== Soluble liver proteome in human alcohol-related hepatitis, alcohol-related cirrhosis and healthy liver (rows 1–196 of 590) ==

Liver tissue came from explants of patients transplanted for severe alcohol-related hepatitis that did not respond to steroids, and from patients transplanted for decompensated alcohol-related cirrhosis without hepatitis. Control liver was non-tumorous tissue resected from patients with colorectal cancer metastases. Tissue was homogenized in RIPA buffer, and this is the detergent-soluble supernatant. Alcohol-related hepatitis is an acute inflammatory injury on top of chronic alcohol damage, marked by hepatocyte ballooning, neutrophil infiltration and impaired hepatocyte regeneration.

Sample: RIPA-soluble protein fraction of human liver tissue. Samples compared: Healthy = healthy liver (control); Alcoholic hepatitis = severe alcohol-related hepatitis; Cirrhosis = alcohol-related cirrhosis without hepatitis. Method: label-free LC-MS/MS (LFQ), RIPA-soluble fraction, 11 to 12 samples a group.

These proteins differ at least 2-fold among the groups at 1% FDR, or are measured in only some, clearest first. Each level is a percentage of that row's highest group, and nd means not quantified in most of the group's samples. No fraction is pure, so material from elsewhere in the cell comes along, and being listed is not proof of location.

AKR1B10 (Aldo-keto reductase family 1 member B10) [O60218]: Healthy = <1, Alcoholic hepatitis = 100, Cirrhosis = 43; GNMT (Glycine N-methyltransferase) [Q14749]: Healthy = 100, Alcoholic hepatitis = 4, Cirrhosis = 75; ADH4 (All-trans-retinol dehydrogenase [NAD(+)] ADH4) [P08319]: Healthy = 100, Alcoholic hepatitis = 3, Cirrhosis = 10; SQSTM1 (Sequestosome-1) [Q13501]: Healthy = 1, Alcoholic hepatitis = 100, Cirrhosis = 8; CAPG (Macrophage-capping protein) [P40121]: Healthy = 3, Alcoholic hepatitis = 100, Cirrhosis = 19; MVP (Major vault protein) [Q14764]: Healthy = 5, Alcoholic hepatitis = 100, Cirrhosis = 47; GSTA2 (Glutathione S-transferase A2) [P09210]: Healthy = 100, Alcoholic hepatitis = 3, Cirrhosis = 39; GSTA1 (Glutathione S-transferase A1) [P08263]: Healthy = 100, Alcoholic hepatitis = 3, Cirrhosis = 45; COL4A1 (Collagen alpha-1(IV) chain) [P02462]: Healthy = 3, Alcoholic hepatitis = 100, Cirrhosis = 31; ITGAV (Integrin alpha-V) [P06756]: Healthy = 5, Alcoholic hepatitis = 100, Cirrhosis = 37; UPB1 (Beta-ureidopropionase) [Q9UBR1]: Healthy = 100, Alcoholic hepatitis = 3, Cirrhosis = 37; SLC2A2 (Solute carrier family 2, facilitated glucose transporter member 2) [P11168]: Healthy = 100, Alcoholic hepatitis = 3, Cirrhosis = 20; MYH10 (Myosin-10) [P35580]: Healthy = 5, Alcoholic hepatitis = 100, Cirrhosis = 45; F13A1 (Coagulation factor XIII A chain) [P00488]: Healthy = 2, Alcoholic hepatitis = 100, Cirrhosis = 54; AKR1D1 (Aldo-keto reductase family 1 member D1) [P51857]: Healthy = 100, Alcoholic hepatitis = 4, Cirrhosis = 19; RDH16 (Retinol dehydrogenase 16) [O75452]: Healthy = 100, Alcoholic hepatitis = 5, Cirrhosis = 40; CYP1A2 (Cytochrome P450 1A2) [P05177]: Healthy = 100, Alcoholic hepatitis = 1, Cirrhosis = 3.
ASAH1 (Acid ceramidase) [Q13510]: Healthy = 7, Alcoholic hepatitis = 100, Cirrhosis = 25; IFI30 (Gamma-interferon-inducible lysosomal thiol reductase) [P13284]: Healthy = 5, Alcoholic hepatitis = 100, Cirrhosis = 6; TKFC (Triokinase/FMN cyclase) [Q3LXA3]: Healthy = 100, Alcoholic hepatitis = 5, Cirrhosis = 31; ADH1A (Alcohol dehydrogenase 1A) [P07327]: Healthy = 100, Alcoholic hepatitis = 8, Cirrhosis = 32; ADH6 (Alcohol dehydrogenase 6) [P28332]: Healthy = 100, Alcoholic hepatitis = 6, Cirrhosis = 20; LAMB1 (Laminin subunit beta-1) [P07942]: Healthy = 2, Alcoholic hepatitis = 100, Cirrhosis = 35; GSTZ1 (Maleylacetoacetate isomerase) [O43708]: Healthy = 100, Alcoholic hepatitis = 10, Cirrhosis = 29; SORD (Sorbitol dehydrogenase) [Q00796]: Healthy = 100, Alcoholic hepatitis = 10, Cirrhosis = 29; ADH1B (All-trans-retinol dehydrogenase [NAD(+)] ADH1B) [P00325]: Healthy = 100, Alcoholic hepatitis = 9, Cirrhosis = 30; EMILIN1 (EMILIN-1) [Q9Y6C2]: Healthy = 9, Alcoholic hepatitis = 100, Cirrhosis = 48; PLD3 (5'-3' exonuclease PLD3) [Q8IV08]: Healthy = 10, Alcoholic hepatitis = 100, Cirrhosis = 8; HKDC1 (Hexokinase HKDC1) [Q2TB90]: Healthy = 6, Alcoholic hepatitis = 100, Cirrhosis = 65; ADH1C (Alcohol dehydrogenase 1C) [P00326]: Healthy = 100, Alcoholic hepatitis = 9, Cirrhosis = 31; HSD17B13 (17-beta-hydroxysteroid dehydrogenase 13) [Q7Z5P4]: Healthy = 100, Alcoholic hepatitis = 1, Cirrhosis = 25; HAAO (3-hydroxyanthranilate 3,4-dioxygenase) [P46952]: Healthy = 100, Alcoholic hepatitis = 13, Cirrhosis = 38; CYP3A4 (Cytochrome P450 3A4) [P08684]: Healthy = 100, Alcoholic hepatitis = 3, Cirrhosis = 21; PKLR (Pyruvate kinase PKLR) [P30613]: Healthy = 100, Alcoholic hepatitis = 11, Cirrhosis = 30.
PACSIN3 (Protein kinase C and casein kinase substrate in neurons protein 3) [Q9UKS6]: Healthy = 100, Alcoholic hepatitis = 15, Cirrhosis = 21; TMSB10 (Thymosin beta-10) [P63313]: Healthy = 7, Alcoholic hepatitis = 60, Cirrhosis = 100; GLYAT (Glycine N-acyltransferase) [Q6IB77]: Healthy = 100, Alcoholic hepatitis = 10, Cirrhosis = 47; KRT7 (Keratin, type II cytoskeletal 7) [P08729]: Healthy = 9, Alcoholic hepatitis = 100, Cirrhosis = 43; LAMC1 (Laminin subunit gamma-1) [P11047]: Healthy = 7, Alcoholic hepatitis = 100, Cirrhosis = 54; CMBL (Carboxymethylenebutenolidase homolog) [Q96DG6]: Healthy = 100, Alcoholic hepatitis = 9, Cirrhosis = 32; APOA1 (Apolipoprotein A-I) [P02647]: Healthy = 100, Alcoholic hepatitis = 6, Cirrhosis = 33; IFITM1/IFITM2/IFITM3 (Interferon-induced transmembrane protein 1) [P13164]: Healthy = 8, Alcoholic hepatitis = 100, Cirrhosis = 42; FMO5 (Flavin-containing monooxygenase 5) [P49326]: Healthy = 100, Alcoholic hepatitis = 5, Cirrhosis = 59; FTCD (Formimidoyltransferase-cyclodeaminase) [O95954]: Healthy = 100, Alcoholic hepatitis = 10, Cirrhosis = 39; ALAD (Delta-aminolevulinic acid dehydratase) [P13716]: Healthy = 100, Alcoholic hepatitis = 18, Cirrhosis = 31; CYP2C8 (Cytochrome P450 2C8) [P10632]: Healthy = 100, Alcoholic hepatitis = 9, Cirrhosis = 62; GPNMB (Transmembrane glycoprotein NMB) [Q14956]: Healthy = 6, Alcoholic hepatitis = 100, Cirrhosis = nd; KRT19 (Keratin, type I cytoskeletal 19) [P08727]: Healthy = 9, Alcoholic hepatitis = 100, Cirrhosis = 50; HMGCS2 (Hydroxymethylglutaryl-CoA synthase, mitochondrial) [P54868]: Healthy = 100, Alcoholic hepatitis = 11, Cirrhosis = 39; ANXA2/ANXA2P2 (Annexin A2) [P07355]: Healthy = 16, Alcoholic hepatitis = 100, Cirrhosis = 76; NID1 (Nidogen-1) [P14543]: Healthy = 11, Alcoholic hepatitis = 100, Cirrhosis = 57.
FLNA (Filamin-A) [P21333]: Healthy = 12, Alcoholic hepatitis = 100, Cirrhosis = 81; ALDH1L1 (Cytosolic 10-formyltetrahydrofolate dehydrogenase) [O75891]: Healthy = 100, Alcoholic hepatitis = 9, Cirrhosis = 19; DPYSL3 (Dihydropyrimidinase-related protein 3) [Q14195]: Healthy = 10, Alcoholic hepatitis = 100, Cirrhosis = 88; SULT1A1/SULT1A2 (Sulfotransferase 1A1) [P50225]: Healthy = 100, Alcoholic hepatitis = 10, Cirrhosis = 41; CYP4A11 (Cytochrome P450 4A11) [Q02928]: Healthy = 100, Alcoholic hepatitis = 6, Cirrhosis = 55; S100A11 (Protein S100-A11) [P31949]: Healthy = 13, Alcoholic hepatitis = 100, Cirrhosis = 31; HMGCS1 (Hydroxymethylglutaryl-CoA synthase, cytoplasmic) [Q01581]: Healthy = 100, Alcoholic hepatitis = 12, Cirrhosis = 70; COL12A1 (Collagen alpha-1(XII) chain) [Q99715]: Healthy = 5, Alcoholic hepatitis = 100, Cirrhosis = 49; APOA2 (Apolipoprotein A-II) [P02652]: Healthy = 100, Alcoholic hepatitis = 6, Cirrhosis = 14; TAGLN (Transgelin) [Q01995]: Healthy = 7, Alcoholic hepatitis = 66, Cirrhosis = 100; CAPN2 (Calpain-2 catalytic subunit) [P17655]: Healthy = 23, Alcoholic hepatitis = 97, Cirrhosis = 100; VIM (Vimentin) [P08670]: Healthy = 16, Alcoholic hepatitis = 100, Cirrhosis = 56; MYOF (Myoferlin) [Q9NZM1]: Healthy = 6, Alcoholic hepatitis = 100, Cirrhosis = 44; AKR1B1 (Aldo-keto reductase family 1 member B1) [P15121]: Healthy = 18, Alcoholic hepatitis = 100, Cirrhosis = 41; GRN (Progranulin) [P28799]: Healthy = 18, Alcoholic hepatitis = 100, Cirrhosis = 16; DCXR (L-xylulose reductase) [Q7Z4W1]: Healthy = 100, Alcoholic hepatitis = 15, Cirrhosis = 30; AGRN (Agrin) [O00468]: Healthy = 11, Alcoholic hepatitis = 100, Cirrhosis = 58.
CES1 (Liver carboxylesterase 1) [P23141]: Healthy = 100, Alcoholic hepatitis = 15, Cirrhosis = 24; CYP3A7 (Cytochrome P450 3A7) [P24462]: Healthy = 100, Alcoholic hepatitis = 4, Cirrhosis = 32; PHGDH (D-3-phosphoglycerate dehydrogenase) [O43175]: Healthy = 100, Alcoholic hepatitis = 16, Cirrhosis = 49; HSPG2 (Basement membrane-specific heparan sulfate proteoglycan core protein) [P98160]: Healthy = 21, Alcoholic hepatitis = 100, Cirrhosis = 62; ASPDH (Aspartate dehydrogenase domain-containing protein) [A6ND91]: Healthy = 100, Alcoholic hepatitis = 15, Cirrhosis = 62; BHMT (Betaine--homocysteine S-methyltransferase 1) [Q93088]: Healthy = 100, Alcoholic hepatitis = 15, Cirrhosis = 51; UROC1 (Urocanate hydratase) [Q96N76]: Healthy = 100, Alcoholic hepatitis = 11, Cirrhosis = 48; GPD1 (Glycerol-3-phosphate dehydrogenase [NAD(+)], cytoplasmic) [P21695]: Healthy = 100, Alcoholic hepatitis = 16, Cirrhosis = 27; TTC36 (Tetratricopeptide repeat protein 36) [A6NLP5]: Healthy = 100, Alcoholic hepatitis = 16, Cirrhosis = 40; TNXB (Tenascin-X) [P22105]: Healthy = 15, Alcoholic hepatitis = 100, Cirrhosis = 85; KHK (Ketohexokinase) [P50053]: Healthy = 100, Alcoholic hepatitis = 9, Cirrhosis = 35; NPC2 (NPC intracellular cholesterol transporter 2) [P61916]: Healthy = 22, Alcoholic hepatitis = 100, Cirrhosis = 24; ALDH8A1 (2-aminomuconic semialdehyde dehydrogenase) [Q9H2A2]: Healthy = 100, Alcoholic hepatitis = 12, Cirrhosis = 60; MYH9 (Myosin-9) [P35579]: Healthy = 15, Alcoholic hepatitis = 100, Cirrhosis = 53; C7 (Complement component C7) [P10643]: Healthy = 9, Alcoholic hepatitis = 100, Cirrhosis = 83; HSD17B6 (17-beta-hydroxysteroid dehydrogenase type 6) [O14756]: Healthy = 100, Alcoholic hepatitis = 7, Cirrhosis = 38; PECAM1 (Platelet endothelial cell adhesion molecule) [P16284]: Healthy = 17, Alcoholic hepatitis = 100, Cirrhosis = 76.
PSAT1 (Phosphoserine aminotransferase) [Q9Y617]: Healthy = 100, Alcoholic hepatitis = 14, Cirrhosis = 40; ALDH7A1 (Alpha-aminoadipic semialdehyde dehydrogenase) [P49419]: Healthy = 100, Alcoholic hepatitis = 22, Cirrhosis = 40; TNC (Tenascin) [P24821]: Healthy = 7, Alcoholic hepatitis = 100, Cirrhosis = 12; NID2 (Nidogen-2) [Q14112]: Healthy = 12, Alcoholic hepatitis = 100, Cirrhosis = 41; DHCR24 (Delta(24)-sterol reductase) [Q15392]: Healthy = 100, Alcoholic hepatitis = 16, Cirrhosis = 23; GSTM1 (Glutathione S-transferase Mu 1) [P09488]: Healthy = 100, Alcoholic hepatitis = nd, Cirrhosis = 4; DPYS (Dihydropyrimidinase) [Q14117]: Healthy = 100, Alcoholic hepatitis = 16, Cirrhosis = 45; HK1 (Hexokinase-1) [P19367]: Healthy = 19, Alcoholic hepatitis = 100, Cirrhosis = 68; S100A6 (Protein S100-A6) [P06703]: Healthy = 7, Alcoholic hepatitis = 100, Cirrhosis = 62; AGXT2 (Alanine--glyoxylate aminotransferase 2, mitochondrial) [Q9BYV1]: Healthy = 100, Alcoholic hepatitis = 10, Cirrhosis = 43; SLC25A20 (Mitochondrial carnitine/acylcarnitine carrier protein) [O43772]: Healthy = 100, Alcoholic hepatitis = 15, Cirrhosis = 51; CTSA (Lysosomal protective protein) [P10619]: Healthy = 19, Alcoholic hepatitis = 100, Cirrhosis = 30; ASPN (Asporin) [Q9BXN1]: Healthy = 7, Alcoholic hepatitis = 100, Cirrhosis = 92; SLC25A10 (Mitochondrial dicarboxylate carrier) [Q9UBX3]: Healthy = 100, Alcoholic hepatitis = 12, Cirrhosis = 39; RETN (Resistin) [Q9HD89]: Healthy = nd, Alcoholic hepatitis = 100, Cirrhosis = 8; FABP5 (Fatty acid-binding protein 5) [Q01469]: Healthy = 13, Alcoholic hepatitis = 100, Cirrhosis = 35; ANXA3 (Annexin A3) [P12429]: Healthy = 3, Alcoholic hepatitis = 100, Cirrhosis = 18.
GLUD2 (Glutamate dehydrogenase 2, mitochondrial) [P49448]: Healthy = 100, Alcoholic hepatitis = 23, Cirrhosis = 35; PKM (Pyruvate kinase PKM) [P14618]: Healthy = 20, Alcoholic hepatitis = 100, Cirrhosis = 51; LGALS3 (Galectin-3) [P17931]: Healthy = 20, Alcoholic hepatitis = 100, Cirrhosis = 75; PSAP (Prosaposin) [P07602]: Healthy = 20, Alcoholic hepatitis = 100, Cirrhosis = 27; NCEH1 (Neutral cholesterol ester hydrolase 1) [Q6PIU2]: Healthy = 15, Alcoholic hepatitis = 100, Cirrhosis = 25; ACSL5 (Long-chain-fatty-acid--CoA ligase 5) [Q9ULC5]: Healthy = 100, Alcoholic hepatitis = 11, Cirrhosis = 28; ITGB2 (Integrin beta-2) [P05107]: Healthy = 14, Alcoholic hepatitis = 100, Cirrhosis = 16; CTSS (Cathepsin S) [P25774]: Healthy = 18, Alcoholic hepatitis = 100, Cirrhosis = 32; THBS1 (Thrombospondin-1) [P07996]: Healthy = 7, Alcoholic hepatitis = 100, Cirrhosis = 14; GLUD1 (Glutamate dehydrogenase 1, mitochondrial) [P00367]: Healthy = 100, Alcoholic hepatitis = 23, Cirrhosis = 35; MYH14 (Myosin-14) [Q7Z406]: Healthy = 14, Alcoholic hepatitis = 100, Cirrhosis = 35; GALK1 (Galactokinase) [P51570]: Healthy = 100, Alcoholic hepatitis = 11, Cirrhosis = 31; CYP2C9 (Cytochrome P450 2C9) [P11712]: Healthy = 100, Alcoholic hepatitis = 9, Cirrhosis = 59; TPM4 (Tropomyosin alpha-4 chain) [P67936]: Healthy = 19, Alcoholic hepatitis = 100, Cirrhosis = 77; KCTD12 (BTB/POZ domain-containing protein KCTD12) [Q96CX2]: Healthy = 15, Alcoholic hepatitis = 100, Cirrhosis = 86; HOGA1 (4-hydroxy-2-oxoglutarate aldolase, mitochondrial) [Q86XE5]: Healthy = 100, Alcoholic hepatitis = 15, Cirrhosis = 33; CYP2E1 (Cytochrome P450 2E1) [P05181]: Healthy = 100, Alcoholic hepatitis = 16, Cirrhosis = 10.
COL1A2 (Collagen alpha-2(I) chain) [P08123]: Healthy = 10, Alcoholic hepatitis = 100, Cirrhosis = 66; FBLN1 (Fibulin-1) [P23142]: Healthy = 11, Alcoholic hepatitis = 100, Cirrhosis = 62; SEC14L2 (SEC14-like protein 2) [O76054]: Healthy = 100, Alcoholic hepatitis = 20, Cirrhosis = 43; THBS2 (Thrombospondin-2) [P35442]: Healthy = 11, Alcoholic hepatitis = 100, Cirrhosis = 9; ALDH2 (Aldehyde dehydrogenase, mitochondrial) [P05091]: Healthy = 100, Alcoholic hepatitis = 22, Cirrhosis = 37; AGL (Glycogen debranching enzyme) [P35573]: Healthy = 100, Alcoholic hepatitis = 21, Cirrhosis = 43; HEXB (Beta-hexosaminidase subunit beta) [P07686]: Healthy = 16, Alcoholic hepatitis = 100, Cirrhosis = 30; SULT2A1 (Sulfotransferase 2A1) [Q06520]: Healthy = 100, Alcoholic hepatitis = 13, Cirrhosis = 37; TGFBI (Transforming growth factor-beta-induced protein ig-h3) [Q15582]: Healthy = 20, Alcoholic hepatitis = 100, Cirrhosis = 68; P2RX4 (P2X purinoceptor 4) [Q99571]: Healthy = 13, Alcoholic hepatitis = 100, Cirrhosis = 13; CTSC (Dipeptidyl peptidase 1) [P53634]: Healthy = 18, Alcoholic hepatitis = 100, Cirrhosis = 33; DES (Desmin) [P17661]: Healthy = 22, Alcoholic hepatitis = 100, Cirrhosis = 72; ADHFE1 (Hydroxyacid-oxoacid transhydrogenase, mitochondrial) [Q8IWW8]: Healthy = 100, Alcoholic hepatitis = 24, Cirrhosis = 32; PGM1 (Phosphoglucomutase-1) [P36871]: Healthy = 100, Alcoholic hepatitis = 26, Cirrhosis = 60; GATD3 (Glutamine amidotransferase-like class 1 domain-containing protein 3, mitochondrial) [P0DPI2]: Healthy = 100, Alcoholic hepatitis = 18, Cirrhosis = 74; QDPR (Dihydropteridine reductase) [P09417]: Healthy = 100, Alcoholic hepatitis = 30, Cirrhosis = 56; GNS (N-acetylglucosamine-6-sulfatase) [P15586]: Healthy = 17, Alcoholic hepatitis = 100, Cirrhosis = 34.
RGN (Regucalcin) [Q15493]: Healthy = 100, Alcoholic hepatitis = 19, Cirrhosis = 61; COL1A1 (Collagen alpha-1(I) chain) [P02452]: Healthy = 11, Alcoholic hepatitis = 100, Cirrhosis = 54; AEBP1 (Adipocyte enhancer-binding protein 1) [Q8IUX7]: Healthy = 8, Alcoholic hepatitis = 100, Cirrhosis = 33; CSRP2 (Cysteine and glycine-rich protein 2) [Q16527]: Healthy = 12, Alcoholic hepatitis = 92, Cirrhosis = 100; PALLD (Palladin) [Q8WX93]: Healthy = 11, Alcoholic hepatitis = 100, Cirrhosis = 53; ECHDC2 (Enoyl-CoA hydratase domain-containing protein 2, mitochondrial) [Q86YB7]: Healthy = 100, Alcoholic hepatitis = 25, Cirrhosis = 43; CTSD (Cathepsin D) [P07339]: Healthy = 25, Alcoholic hepatitis = 100, Cirrhosis = 28; FBN1 (Fibrillin-1) [P35555]: Healthy = 15, Alcoholic hepatitis = 100, Cirrhosis = 77; ACAT2 (Acetyl-CoA acetyltransferase, cytosolic) [Q9BWD1]: Healthy = 100, Alcoholic hepatitis = 19, Cirrhosis = 52; VCAN (Versican core protein) [P13611]: Healthy = 9, Alcoholic hepatitis = 100, Cirrhosis = 55; TPM1 (Tropomyosin alpha-1 chain) [P09493]: Healthy = 21, Alcoholic hepatitis = 100, Cirrhosis = 69; APOC3 (Apolipoprotein C-III) [P02656]: Healthy = 100, Alcoholic hepatitis = 19, Cirrhosis = 80; FABP1 (Fatty acid-binding protein, liver) [P07148]: Healthy = 100, Alcoholic hepatitis = 19, Cirrhosis = 77; DPYSL2 (Dihydropyrimidinase-related protein 2) [Q16555]: Healthy = 25, Alcoholic hepatitis = 100, Cirrhosis = 63; SLC27A5 (Long-chain fatty acid transport protein 5) [Q9Y2P5]: Healthy = 100, Alcoholic hepatitis = 18, Cirrhosis = 62; MYH11 (Myosin-11) [P35749]: Healthy = 17, Alcoholic hepatitis = 100, Cirrhosis = 54; SELENBP1 (Methanethiol oxidase) [Q13228]: Healthy = 100, Alcoholic hepatitis = 27, Cirrhosis = 46.
BHMT2 (S-methylmethionine--homocysteine S-methyltransferase BHMT2) [Q9H2M3]: Healthy = 100, Alcoholic hepatitis = 25, Cirrhosis = 62; C1QC (Complement C1q subcomponent subunit C) [P02747]: Healthy = 17, Alcoholic hepatitis = 100, Cirrhosis = 67; GRHPR (Glyoxylate reductase/hydroxypyruvate reductase) [Q9UBQ7]: Healthy = 100, Alcoholic hepatitis = 24, Cirrhosis = 53; CYP2C18 (Cytochrome P450 2C18) [P33260]: Healthy = 100, Alcoholic hepatitis = 13, Cirrhosis = 59; CYP2A6/CYP2A7/CYP2A13 (Cytochrome P450 2A6) [P11509]: Healthy = 100, Alcoholic hepatitis = 16, Cirrhosis = 64; ANXA1 (Annexin A1) [P04083]: Healthy = 20, Alcoholic hepatitis = 100, Cirrhosis = 52; UGT2B7 (UDP-glucuronosyltransferase 2B7) [P16662]: Healthy = 100, Alcoholic hepatitis = 17, Cirrhosis = 44; COL18A1 (Collagen alpha-1(XVIII) chain) [P39060]: Healthy = 32, Alcoholic hepatitis = 100, Cirrhosis = 77; COL4A2 (Collagen alpha-2(IV) chain) [P08572]: Healthy = nd, Alcoholic hepatitis = 100, Cirrhosis = 25; EBP (3-beta-hydroxysteroid-Delta(8),Delta(7)-isomerase) [Q15125]: Healthy = 100, Alcoholic hepatitis = 12, Cirrhosis = 28; DHRS1 (Dehydrogenase/reductase SDR family member 1) [Q96LJ7]: Healthy = 100, Alcoholic hepatitis = 16, Cirrhosis = 44; XDH (Xanthine dehydrogenase/oxidase) [P47989]: Healthy = 100, Alcoholic hepatitis = 26, Cirrhosis = 74; IQGAP1 (Ras GTPase-activating-like protein IQGAP1) [P46940]: Healthy = 29, Alcoholic hepatitis = 100, Cirrhosis = 70; GLDC (Glycine dehydrogenase (decarboxylating), mitochondrial) [P23378]: Healthy = 100, Alcoholic hepatitis = 13, Cirrhosis = 29; ACACB (Acetyl-CoA carboxylase 2) [O00763]: Healthy = 100, Alcoholic hepatitis = 10, Cirrhosis = 20; GSN (Gelsolin) [P06396]: Healthy = 20, Alcoholic hepatitis = 100, Cirrhosis = 61; COL6A2 (Collagen alpha-2(VI) chain) [P12110]: Healthy = 14, Alcoholic hepatitis = 100, Cirrhosis = 54.
AKR1C4 (Aldo-keto reductase family 1 member C4) [P17516]: Healthy = 100, Alcoholic hepatitis = 24, Cirrhosis = 65; CA2 (Carbonic anhydrase 2) [P00918]: Healthy = 100, Alcoholic hepatitis = 30, Cirrhosis = 56; SOD3 (Extracellular superoxide dismutase [Cu-Zn]) [P08294]: Healthy = 13, Alcoholic hepatitis = 68, Cirrhosis = 100; ACOT13 (Acyl-coenzyme A thioesterase 13) [Q9NPJ3]: Healthy = 100, Alcoholic hepatitis = 27, Cirrhosis = 43; ANXA5 (Annexin A5) [P08758]: Healthy = 29, Alcoholic hepatitis = 100, Cirrhosis = 64; PBLD (Phenazine biosynthesis-like domain-containing protein) [P30039]: Healthy = 100, Alcoholic hepatitis = 21, Cirrhosis = 42; ACADSB (Short/branched chain specific acyl-CoA dehydrogenase, mitochondrial) [P45954]: Healthy = 100, Alcoholic hepatitis = 16, Cirrhosis = 58; MTHFD1 (C-1-tetrahydrofolate synthase, cytoplasmic) [P11586]: Healthy = 100, Alcoholic hepatitis = 22, Cirrhosis = 49; SERPINB9 (Serpin B9) [P50453]: Healthy = 22, Alcoholic hepatitis = 100, Cirrhosis = 59; PRELP (Prolargin) [P51888]: Healthy = 13, Alcoholic hepatitis = 100, Cirrhosis = 68; GSTM5 (Glutathione S-transferase Mu 5) [P46439]: Healthy = 100, Alcoholic hepatitis = nd, Cirrhosis = 12; ABHD14B (Putative protein-lysine deacylase ABHD14B) [Q96IU4]: Healthy = 100, Alcoholic hepatitis = 31, Cirrhosis = 73; ICAM1 (Intercellular adhesion molecule 1) [P05362]: Healthy = 26, Alcoholic hepatitis = 100, Cirrhosis = 50; CORO1A (Coronin-1A) [P31146]: Healthy = 25, Alcoholic hepatitis = 100, Cirrhosis = 51; FMO3 (Flavin-containing monooxygenase 3) [P31513]: Healthy = 100, Alcoholic hepatitis = 14, Cirrhosis = 29; BPI (Bactericidal permeability-increasing protein) [P17213]: Healthy = 8, Alcoholic hepatitis = 100, Cirrhosis = 11; CAT (Catalase) [P04040]: Healthy = 100, Alcoholic hepatitis = 32, Cirrhosis = 54.
PEBP1 (Phosphatidylethanolamine-binding protein 1) [P30086]: Healthy = 100, Alcoholic hepatitis = 31, Cirrhosis = 56; COL6A3 (Collagen alpha-3(VI) chain) [P12111]: Healthy = 18, Alcoholic hepatitis = 100, Cirrhosis = 54; G6PD (Glucose-6-phosphate 1-dehydrogenase) [P11413]: Healthy = 19, Alcoholic hepatitis = 100, Cirrhosis = 53; CD59 (CD59 glycoprotein) [P13987]: Healthy = 26, Alcoholic hepatitis = 100, Cirrhosis = 73; IGF2R (Cation-independent mannose-6-phosphate receptor) [P11717]: Healthy = 28, Alcoholic hepatitis = 100, Cirrhosis = 46; DMGDH (Dimethylglycine dehydrogenase, mitochondrial) [Q9UI17]: Healthy = 100, Alcoholic hepatitis = 25, Cirrhosis = 54; ACAA1 (3-ketoacyl-CoA thiolase, peroxisomal) [P09110]: Healthy = 100, Alcoholic hepatitis = 20, Cirrhosis = 46; MMAB (Corrinoid adenosyltransferase MMAB) [Q96EY8]: Healthy = 100, Alcoholic hepatitis = 19, Cirrhosis = 27; DCN (Decorin) [P07585]: Healthy = 14, Alcoholic hepatitis = 100, Cirrhosis = 72.

Sequestosome-1 (p62), a component of Mallory-Denk bodies, and AKR1B10 peak sharply in alcohol-related hepatitis, with keratin 18 and macrophage-capping protein also highest there. Many mature hepatocyte enzymes, including CYP1A2, ADH4, glycine N-methyltransferase and alpha-class glutathione S-transferases, are highest in healthy liver and much lower in hepatitis, consistent with loss of hepatocyte function. Explants represent end-stage disease, and controls come from patients undergoing tumour resection rather than from fully healthy donors.